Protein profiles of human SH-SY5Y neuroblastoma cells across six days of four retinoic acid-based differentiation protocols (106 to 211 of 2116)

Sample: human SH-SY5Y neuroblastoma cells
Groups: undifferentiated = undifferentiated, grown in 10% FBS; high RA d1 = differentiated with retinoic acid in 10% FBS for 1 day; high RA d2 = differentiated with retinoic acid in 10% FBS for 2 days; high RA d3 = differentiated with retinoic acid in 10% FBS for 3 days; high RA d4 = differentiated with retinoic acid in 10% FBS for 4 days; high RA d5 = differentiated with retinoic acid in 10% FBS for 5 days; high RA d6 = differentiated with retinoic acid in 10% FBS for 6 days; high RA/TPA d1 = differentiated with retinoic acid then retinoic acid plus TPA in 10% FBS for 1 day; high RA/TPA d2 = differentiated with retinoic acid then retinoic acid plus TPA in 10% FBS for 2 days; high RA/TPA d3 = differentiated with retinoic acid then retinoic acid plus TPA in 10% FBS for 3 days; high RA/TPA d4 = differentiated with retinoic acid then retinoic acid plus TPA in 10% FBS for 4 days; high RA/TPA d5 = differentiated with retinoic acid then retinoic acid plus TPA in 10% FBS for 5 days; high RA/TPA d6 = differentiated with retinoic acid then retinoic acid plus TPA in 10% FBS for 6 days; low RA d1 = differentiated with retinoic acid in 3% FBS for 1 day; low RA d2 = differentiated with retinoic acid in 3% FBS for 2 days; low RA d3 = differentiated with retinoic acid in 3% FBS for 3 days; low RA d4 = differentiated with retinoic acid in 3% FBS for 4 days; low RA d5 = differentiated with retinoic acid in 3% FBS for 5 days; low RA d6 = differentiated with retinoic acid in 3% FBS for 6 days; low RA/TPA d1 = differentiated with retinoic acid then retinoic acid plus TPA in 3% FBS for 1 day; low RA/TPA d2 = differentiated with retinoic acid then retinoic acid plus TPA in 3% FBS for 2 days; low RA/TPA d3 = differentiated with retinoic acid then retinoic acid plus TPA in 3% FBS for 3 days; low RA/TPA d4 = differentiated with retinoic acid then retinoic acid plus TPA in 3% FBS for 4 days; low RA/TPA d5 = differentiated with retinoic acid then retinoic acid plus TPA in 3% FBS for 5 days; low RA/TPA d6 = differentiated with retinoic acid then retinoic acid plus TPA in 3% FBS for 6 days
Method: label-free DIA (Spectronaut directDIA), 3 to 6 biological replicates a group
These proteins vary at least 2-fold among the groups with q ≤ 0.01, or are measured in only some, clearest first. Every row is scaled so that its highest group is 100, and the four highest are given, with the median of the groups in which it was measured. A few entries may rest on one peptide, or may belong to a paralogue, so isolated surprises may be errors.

Spectrin beta chain, non-erythrocytic 2 (SPTBN2)	undifferentiated (100), low RA d1 (99), high RA/TPA d1 (97), low RA/TPA d1 (95), median of 25 (64)
Neurogenic locus notch homolog protein 2 (NOTCH2)	high RA d6 (100), high RA d3 (94), high RA/TPA d3 (91), high RA/TPA d2 (89), median of 25 (59)
Deaminated glutathione amidase (NIT1)	low RA/TPA d6 (100), high RA/TPA d6 (93), high RA/TPA d5 (85), low RA/TPA d5 (84), median of 25 (67)
Insulin-like growth factor-binding protein 4 (IGFBP4)	high RA/TPA d3 (100), low RA/TPA d3 (92), low RA d3 (81), low RA d5 (78), median of 25 (51)
Nidogen-1 (NID1)	high RA d6 (100), high RA/TPA d3 (94), low RA/TPA d5 (80), low RA/TPA d6 (76), median of 25 (60)
Transmembrane glycoprotein NMB (GPNMB)	high RA/TPA d5 (100), high RA/TPA d4 (92), high RA d6 (87), high RA/TPA d3 (86), median of 24 (47)
Chromaffin granule amine transporter (SLC18A1)	high RA d6 (100), high RA d5 (90), low RA d6 (67), low RA d5 (66), median of 25 (36)
Cellular retinoic acid-binding protein 1 (CRABP1)	high RA/TPA d6 (100), low RA/TPA d6 (100), high RA/TPA d5 (98), low RA/TPA d5 (93), median of 25 (52)
Gelsolin (GSN)	high RA/TPA d6 (100), low RA/TPA d6 (87), high RA/TPA d5 (79), low RA/TPA d5 (76), median of 25 (50)
Very long-chain specific acyl-CoA dehydrogenase, mitochondrial (ACADVL)	high RA d6 (100), high RA/TPA d6 (89), low RA/TPA d6 (80), high RA/TPA d5 (80), median of 25 (66)
Guanine nucleotide-binding protein G(I)/G(S)/G(O) subunit gamma-11 (GNG11)	high RA/TPA d5 (100), high RA/TPA d4 (72), low RA/TPA d4 (70), high RA/TPA d6 (69), median of 13 (10)
Protein-glutamine gamma-glutamyltransferase 2 (TGM2)	high RA/TPA d4 (100), high RA/TPA d3 (95), high RA d5 (93), high RA/TPA d5 (91), median of 25 (48)
Lactadherin (MFGE8)	low RA/TPA d6 (100), high RA/TPA d6 (92), low RA/TPA d5 (90), high RA d6 (78), median of 25 (44)
cGMP-inhibited 3',5'-cyclic phosphodiesterase 3A (PDE3A)	high RA/TPA d6 (100), high RA/TPA d5 (93), high RA/TPA d4 (68), undifferentiated (58), median of 25 (38)
Dickkopf-related protein 2 (DKK2)	high RA d6 (100), high RA d5 (82), low RA/TPA d6 (69), low RA d6 (66), median of 18 (28)
Importin subunit alpha-1 (KPNA2)	high RA d1 (100), high RA/TPA d4 (97), high RA/TPA d1 (89), undifferentiated (85), median of 25 (61)
Argininosuccinate synthase (ASS1)	low RA/TPA d6 (100), low RA/TPA d3 (89), low RA d6 (86), low RA/TPA d5 (83), median of 25 (46)
UDP-glucose 4-epimerase (GALE)	low RA/TPA d4 (100), high RA/TPA d4 (93), low RA/TPA d6 (91), high RA/TPA d6 (88), median of 25 (63)
Polypeptide N-acetylgalactosaminyltransferase 6 (GALNT6)	low RA d6 (100), high RA d6 (72), low RA d5 (72), high RA d5 (52), median of 24 (17)
Heat shock protein beta-1 (HSPB1)	high RA d4 (100), high RA/TPA d4 (69), high RA d5 (64), low RA d4 (63), median of 25 (38)
Ubiquitin-conjugating enzyme E2 S (UBE2S)	high RA d1 (100), undifferentiated (94), high RA/TPA d1 (84), high RA/TPA d4 (62), median of 25 (52)
Neuronal cell adhesion molecule (NRCAM)	undifferentiated (100), high RA/TPA d2 (94), high RA d2 (92), high RA d1 (88), median of 25 (63)
Hexokinase-2 (HK2)	high RA d1 (100), high RA d2 (86), low RA d2 (84), high RA/TPA d2 (80), median of 25 (53)
3',5'-cyclic-AMP phosphodiesterase 4B (PDE4B)	high RA/TPA d5 (100), low RA/TPA d4 (94), high RA/TPA d6 (91), low RA/TPA d6 (81), median of 25 (33)
Raftlin (RFTN1)	low RA d5 (100), low RA d6 (90), high RA d6 (83), low RA d3 (66), median of 25 (47)
Protein NDRG1 (NDRG1)	high RA/TPA d6 (100), low RA/TPA d6 (88), low RA/TPA d5 (81), high RA d3 (72), median of 25 (52)
Short-chain specific acyl-CoA dehydrogenase, mitochondrial (ACADS)	high RA/TPA d6 (100), high RA d6 (83), low RA/TPA d6 (77), low RA d6 (72), median of 25 (44)
Low-density lipoprotein receptor (LDLR)	low RA d6 (100), low RA d2 (98), low RA d5 (98), low RA/TPA d5 (94), median of 25 (55)
Beta-hexosaminidase subunit beta (HEXB)	high RA/TPA d6 (100), low RA/TPA d6 (89), high RA/TPA d5 (88), high RA d6 (87), median of 25 (56)
Armadillo repeat-containing protein 6 (ARMC6)	undifferentiated (100), high RA/TPA d1 (80), high RA d1 (77), low RA d1 (68), median of 25 (41)
Tetraspanin-18 (TSPAN18)	high RA d1 (100), high RA d2 (83), high RA d6 (83), low RA d1 (72), median of 25 (48)
Protein arginine N-methyltransferase 1 (PRMT1)	undifferentiated (100), high RA d1 (89), high RA/TPA d1 (87), low RA d1 (83), median of 25 (64)
Neural cell adhesion molecule L1 (L1CAM)	high RA/TPA d6 (100), low RA/TPA d6 (83), high RA d6 (77), low RA/TPA d5 (75), median of 25 (42)
Protein bicaudal D homolog 1 (BICD1)	high RA/TPA d5 (100), high RA/TPA d6 (96), low RA/TPA d5 (85), low RA/TPA d6 (84), median of 25 (35)
Peroxidasin homolog (PXDN)	high RA d6 (100), low RA d6 (74), low RA d5 (63), high RA d5 (60), median of 25 (44)
Angiotensin-converting enzyme (ACE)	high RA d6 (100), high RA/TPA d6 (77), high RA d5 (67), low RA/TPA d6 (61), median of 25 (27)
Cyclin-dependent kinase 6 (CDK6)	low RA/TPA d6 (100), low RA/TPA d4 (100), low RA/TPA d5 (99), high RA/TPA d5 (90), median of 25 (48)
Sialate O-acetylesterase (SIAE)	high RA d6 (100), high RA/TPA d6 (99), low RA/TPA d6 (94), high RA/TPA d5 (73), median of 25 (50)
Cytosolic 5'-nucleotidase 1A (NT5C1A)	undifferentiated (100), low RA d1 (99), high RA d2 (96), high RA d1 (95), median of 25 (64)
72 kDa type IV collagenase (MMP2)	low RA d6 (100), high RA/TPA d6 (97), low RA/TPA d6 (97), low RA/TPA d5 (88), median of 25 (54)
Phosphoserine aminotransferase (PSAT1)	undifferentiated (100), low RA/TPA d1 (95), low RA d1 (87), high RA/TPA d1 (85), median of 25 (63)
Matrix Gla protein (MGP)	high RA d5 (100), high RA d6 (65), high RA/TPA d2 (50), high RA d4 (40), median of 16 (16)
Phosphofurin acidic cluster sorting protein 1 (PACS1)	high RA/TPA d6 (100), high RA/TPA d5 (90), high RA/TPA d4 (85), low RA/TPA d5 (82), median of 25 (50)
F-box only protein 2 (FBXO2)	high RA/TPA d6 (100), high RA d5 (82), low RA/TPA d6 (77), low RA d6 (71), median of 25 (52)
Cyclin-dependent kinase 1 (CDK1)	undifferentiated (100), high RA/TPA d1 (95), high RA d1 (92), low RA d1 (84), median of 25 (64)
Neuroblast differentiation-associated protein AHNAK (AHNAK)	high RA d5 (100), high RA/TPA d6 (100), high RA d4 (98), high RA/TPA d3 (84), median of 25 (54)
KH domain-containing RNA-binding protein QKI (QKI)	high RA/TPA d5 (100), high RA/TPA d6 (74), undifferentiated (73), high RA/TPA d4 (71), median of 25 (42)
Laminin subunit alpha-5 (LAMA5)	high RA d6 (100), high RA/TPA d6 (85), low RA/TPA d6 (81), low RA/TPA d5 (62), median of 25 (40)
E3 ubiquitin-protein ligase RNF181 (RNF181)	high RA/TPA d1 (100), low RA/TPA d1 (84), low RA d1 (82), high RA d1 (79), median of 25 (51)
Zinc finger protein 428 (ZNF428)	low RA d4 (100), low RA d5 (94), low RA/TPA d4 (89), low RA/TPA d2 (84), median of 25 (71)
Protein S100-A11 (S100A11)	high RA/TPA d6 (100), high RA/TPA d4 (89), high RA/TPA d5 (89), low RA/TPA d4 (84), median of 25 (42)
Isochorismatase domain-containing protein 1 (ISOC1)	undifferentiated (100), low RA/TPA d1 (88), high RA/TPA d1 (86), high RA/TPA d2 (69), median of 25 (48)
Cadherin EGF LAG seven-pass G-type receptor 2 (CELSR2)	high RA d6 (100), low RA d5 (74), low RA d6 (66), low RA d3 (65), median of 24 (46)
Ephrin type-B receptor 2 (EPHB2)	low RA d1 (100), high RA/TPA d2 (88), high RA d3 (82), low RA/TPA d1 (77), median of 25 (59)
Nestin (NES)	high RA/TPA d5 (100), high RA/TPA d6 (92), high RA/TPA d4 (85), low RA/TPA d5 (83), median of 25 (55)
LIM domain and actin-binding protein 1 (LIMA1)	high RA d4 (100), low RA/TPA d1 (96), high RA/TPA d1 (95), low RA d1 (93), median of 25 (78)
Complement C4-A (C4A)	high RA d6 (100), undifferentiated (88), high RA d5 (63), high RA/TPA d3 (43), median of 20 (18)
Protein RUFY3 (RUFY3)	low RA/TPA d3 (100), low RA/TPA d6 (93), low RA d4 (90), low RA/TPA d5 (89), median of 25 (66)
Kinesin-like protein KIF11 (KIF11)	high RA d1 (100), low RA d4 (93), high RA/TPA d1 (90), low RA d6 (88), median of 25 (70)
Protein regulator of cytokinesis 1 (PRC1)	low RA d6 (100), high RA d1 (93), high RA d6 (89), high RA/TPA d5 (88), median of 25 (57)
Transmembrane protein 126A (TMEM126A)	high RA d6 (100), high RA d5 (73), high RA d4 (73), high RA/TPA d2 (73), median of 25 (59)
RNA-binding protein 3 (RBM3)	high RA/TPA d1 (100), low RA/TPA d1 (88), undifferentiated (77), high RA/TPA d2 (59), median of 25 (43)
SPATS2-like protein (SPATS2L)	low RA/TPA d4 (100), high RA/TPA d4 (93), low RA/TPA d5 (79), high RA/TPA d5 (71), median of 25 (35)
Dihydrofolate reductase (DHFR)	high RA/TPA d1 (100), undifferentiated (88), low RA d5 (84), low RA d4 (77), median of 25 (56)
Retrotransposon-like protein 1 (RTL1)	undifferentiated (100), low RA/TPA d5 (88), high RA/TPA d5 (85), high RA/TPA d4 (83), median of 25 (64)
Proliferating cell nuclear antigen (PCNA)	high RA/TPA d1 (100), undifferentiated (97), high RA d1 (90), low RA/TPA d1 (86), median of 25 (68)
Synaptopodin-2 (SYNPO2)	high RA d5 (100), high RA d4 (97), high RA d6 (91), high RA/TPA d3 (90), median of 25 (65)
Lysosomal alpha-mannosidase (MAN2B1)	high RA d6 (100), high RA/TPA d6 (92), low RA/TPA d6 (84), high RA d5 (76), median of 25 (58)
Guanine nucleotide-binding protein G(I)/G(S)/G(O) subunit gamma-8 (GNG8)	high RA d3 (100), low RA d6 (88), low RA d5 (83), high RA d6 (83), median of 25 (43)
Filamin-B (FLNB)	high RA d5 (100), high RA d4 (95), high RA/TPA d3 (90), high RA d6 (89), median of 25 (59)
Coiled-coil domain-containing protein 97 (CCDC97)	high RA/TPA d1 (100), high RA d1 (83), low RA/TPA d1 (81), high RA d2 (79), median of 25 (52)
Beta-2-microglobulin (B2M)	high RA/TPA d6 (100), high RA/TPA d5 (96), low RA/TPA d6 (77), low RA/TPA d5 (72), median of 25 (40)
Protein disulfide isomerase CRELD2 (CRELD2)	high RA/TPA d5 (100), high RA/TPA d6 (89), low RA/TPA d5 (86), low RA/TPA d6 (85), median of 25 (56)
E3 ubiquitin-protein ligase UHRF1 (UHRF1)	high RA d1 (100), low RA d6 (86), undifferentiated (85), high RA/TPA d1 (79), median of 25 (48)
Cytochrome b-c1 complex subunit 9 (UQCR10)	low RA d6 (100), high RA d6 (83), low RA d5 (75), low RA d3 (74), median of 25 (59)
Kinesin-like protein KIF20A (KIF20A)	high RA/TPA d5 (100), high RA d5 (79), high RA d6 (72), high RA d1 (70), median of 25 (45)
Lymphokine-activated killer T-cell-originated protein kinase (PBK)	high RA d1 (100), high RA/TPA d1 (88), undifferentiated (88), high RA/TPA d2 (83), median of 25 (66)
Cell growth regulator with EF hand domain protein 1 (CGREF1)	high RA/TPA d6 (100), high RA d6 (87), low RA/TPA d6 (81), high RA/TPA d5 (75), median of 25 (48)
2-oxoglutarate dehydrogenase-like, mitochondrial (OGDHL)	high RA/TPA d6 (100), high RA d6 (95), low RA/TPA d6 (87), high RA/TPA d3 (73), median of 25 (46)
Synaptotagmin-7 (SYT7)	high RA d6 (100), low RA d6 (92), low RA d3 (80), low RA d2 (77), median of 25 (48)
Synaptotagmin-1 (SYT1)	low RA/TPA d5 (100), low RA d6 (97), low RA/TPA d4 (89), high RA/TPA d6 (87), median of 25 (58)
Dedicator of cytokinesis protein 6 (DOCK6)	high RA/TPA d6 (100), high RA/TPA d5 (70), high RA/TPA d3 (65), high RA d6 (64), median of 25 (53)
Prolyl 3-hydroxylase OGFOD1 (OGFOD1)	undifferentiated (100), high RA d1 (83), high RA/TPA d1 (82), low RA d1 (77), median of 25 (53)
Alpha-N-acetylgalactosaminidase (NAGA)	high RA d6 (100), low RA d6 (83), high RA/TPA d6 (79), low RA/TPA d6 (71), median of 25 (50)
Collagen alpha-2(VI) chain (COL6A2)	high RA/TPA d6 (100), high RA/TPA d5 (90), low RA/TPA d5 (71), low RA/TPA d6 (68), median of 25 (45)
Metallophosphoesterase MPPED2 (MPPED2)	high RA/TPA d3 (100), high RA d5 (71), high RA d6 (65), low RA d5 (62), median of 25 (44)
Tumor necrosis factor receptor superfamily member 10B (TNFRSF10B)	high RA/TPA d6 (100), high RA d6 (88), high RA d4 (83), low RA/TPA d6 (74), median of 25 (49)
Dolichol-phosphate mannosyltransferase subunit 1 (DPM1)	high RA d6 (100), low RA d6 (98), high RA/TPA d6 (93), high RA d5 (91), median of 25 (70)
Farnesyl pyrophosphate synthase (FDPS)	low RA/TPA d3 (100), low RA/TPA d6 (94), low RA d3 (89), low RA/TPA d2 (89), median of 25 (69)
Kelch-like ECH-associated protein 1 (KEAP1)	undifferentiated (100), high RA d1 (96), high RA/TPA d1 (76), low RA d4 (72), median of 25 (56)
Arylsulfatase A (ARSA)	high RA/TPA d6 (100), low RA/TPA d6 (96), high RA d6 (81), low RA/TPA d5 (74), median of 25 (53)
Collagen alpha-1(I) chain (COL1A1)	high RA d1 (100), high RA/TPA d1 (89), high RA/TPA d2 (85), low RA/TPA d1 (79), median of 25 (42)
Glycine amidinotransferase, mitochondrial (GATM)	low RA/TPA d6 (100), high RA/TPA d6 (85), low RA/TPA d4 (75), low RA d4 (72), median of 25 (38)
Signal peptidase complex catalytic subunit SEC11C (SEC11C)	low RA/TPA d4 (100), high RA/TPA d5 (100), low RA/TPA d1 (92), low RA d2 (91), median of 25 (70)
Gamma-interferon-inducible lysosomal thiol reductase (IFI30)	high RA/TPA d6 (100), high RA d6 (90), low RA/TPA d6 (81), low RA/TPA d5 (71), median of 25 (40)
Protocadherin Fat 1 (FAT1)	high RA/TPA d6 (100), high RA/TPA d5 (82), high RA/TPA d4 (70), low RA/TPA d5 (60), median of 25 (36)
DnaJ homolog subfamily C member 10 (DNAJC10)	high RA/TPA d6 (100), high RA/TPA d5 (84), low RA/TPA d6 (76), high RA d6 (73), median of 25 (47)
Neuronal migration protein doublecortin (DCX)	low RA/TPA d3 (100), low RA d6 (99), low RA d5 (89), low RA d3 (83), median of 25 (60)
Beta-1,4 N-acetylgalactosaminyltransferase 1 (B4GALNT1)	low RA d6 (100), high RA d6 (99), high RA d5 (81), low RA d5 (64), median of 24 (29)
Thymosin beta-15A (TMSB15A/TMSB15B)	low RA/TPA d1 (100), high RA/TPA d1 (92), undifferentiated (71), high RA/TPA d2 (67), median of 25 (30)
Activated RNA polymerase II transcriptional coactivator p15 (SUB1)	low RA/TPA d4 (100), high RA/TPA d4 (99), undifferentiated (93), low RA/TPA d3 (91), median of 25 (72)
C-type mannose receptor 2 (MRC2)	high RA d6 (100), high RA/TPA d6 (82), high RA/TPA d3 (77), high RA d3 (72), median of 25 (55)
Chromatin assembly factor 1 subunit B (CHAF1B)	high RA d1 (100), low RA d6 (93), high RA/TPA d1 (84), undifferentiated (83), median of 25 (64)
Ribosome biogenesis protein NOP53 (NOP53)	low RA/TPA d1 (100), high RA d1 (84), undifferentiated (76), low RA d1 (62), median of 25 (34)
Insulin-like growth factor-binding protein-like 1 (IGFBPL1)	low RA d6 (100), low RA d5 (77), low RA d4 (51), high RA d6 (43), median of 25 (29)
DnaJ homolog subfamily A member 1 (DNAJA1)	high RA/TPA d4 (100), undifferentiated (97), high RA d4 (96), high RA/TPA d1 (94), median of 25 (75)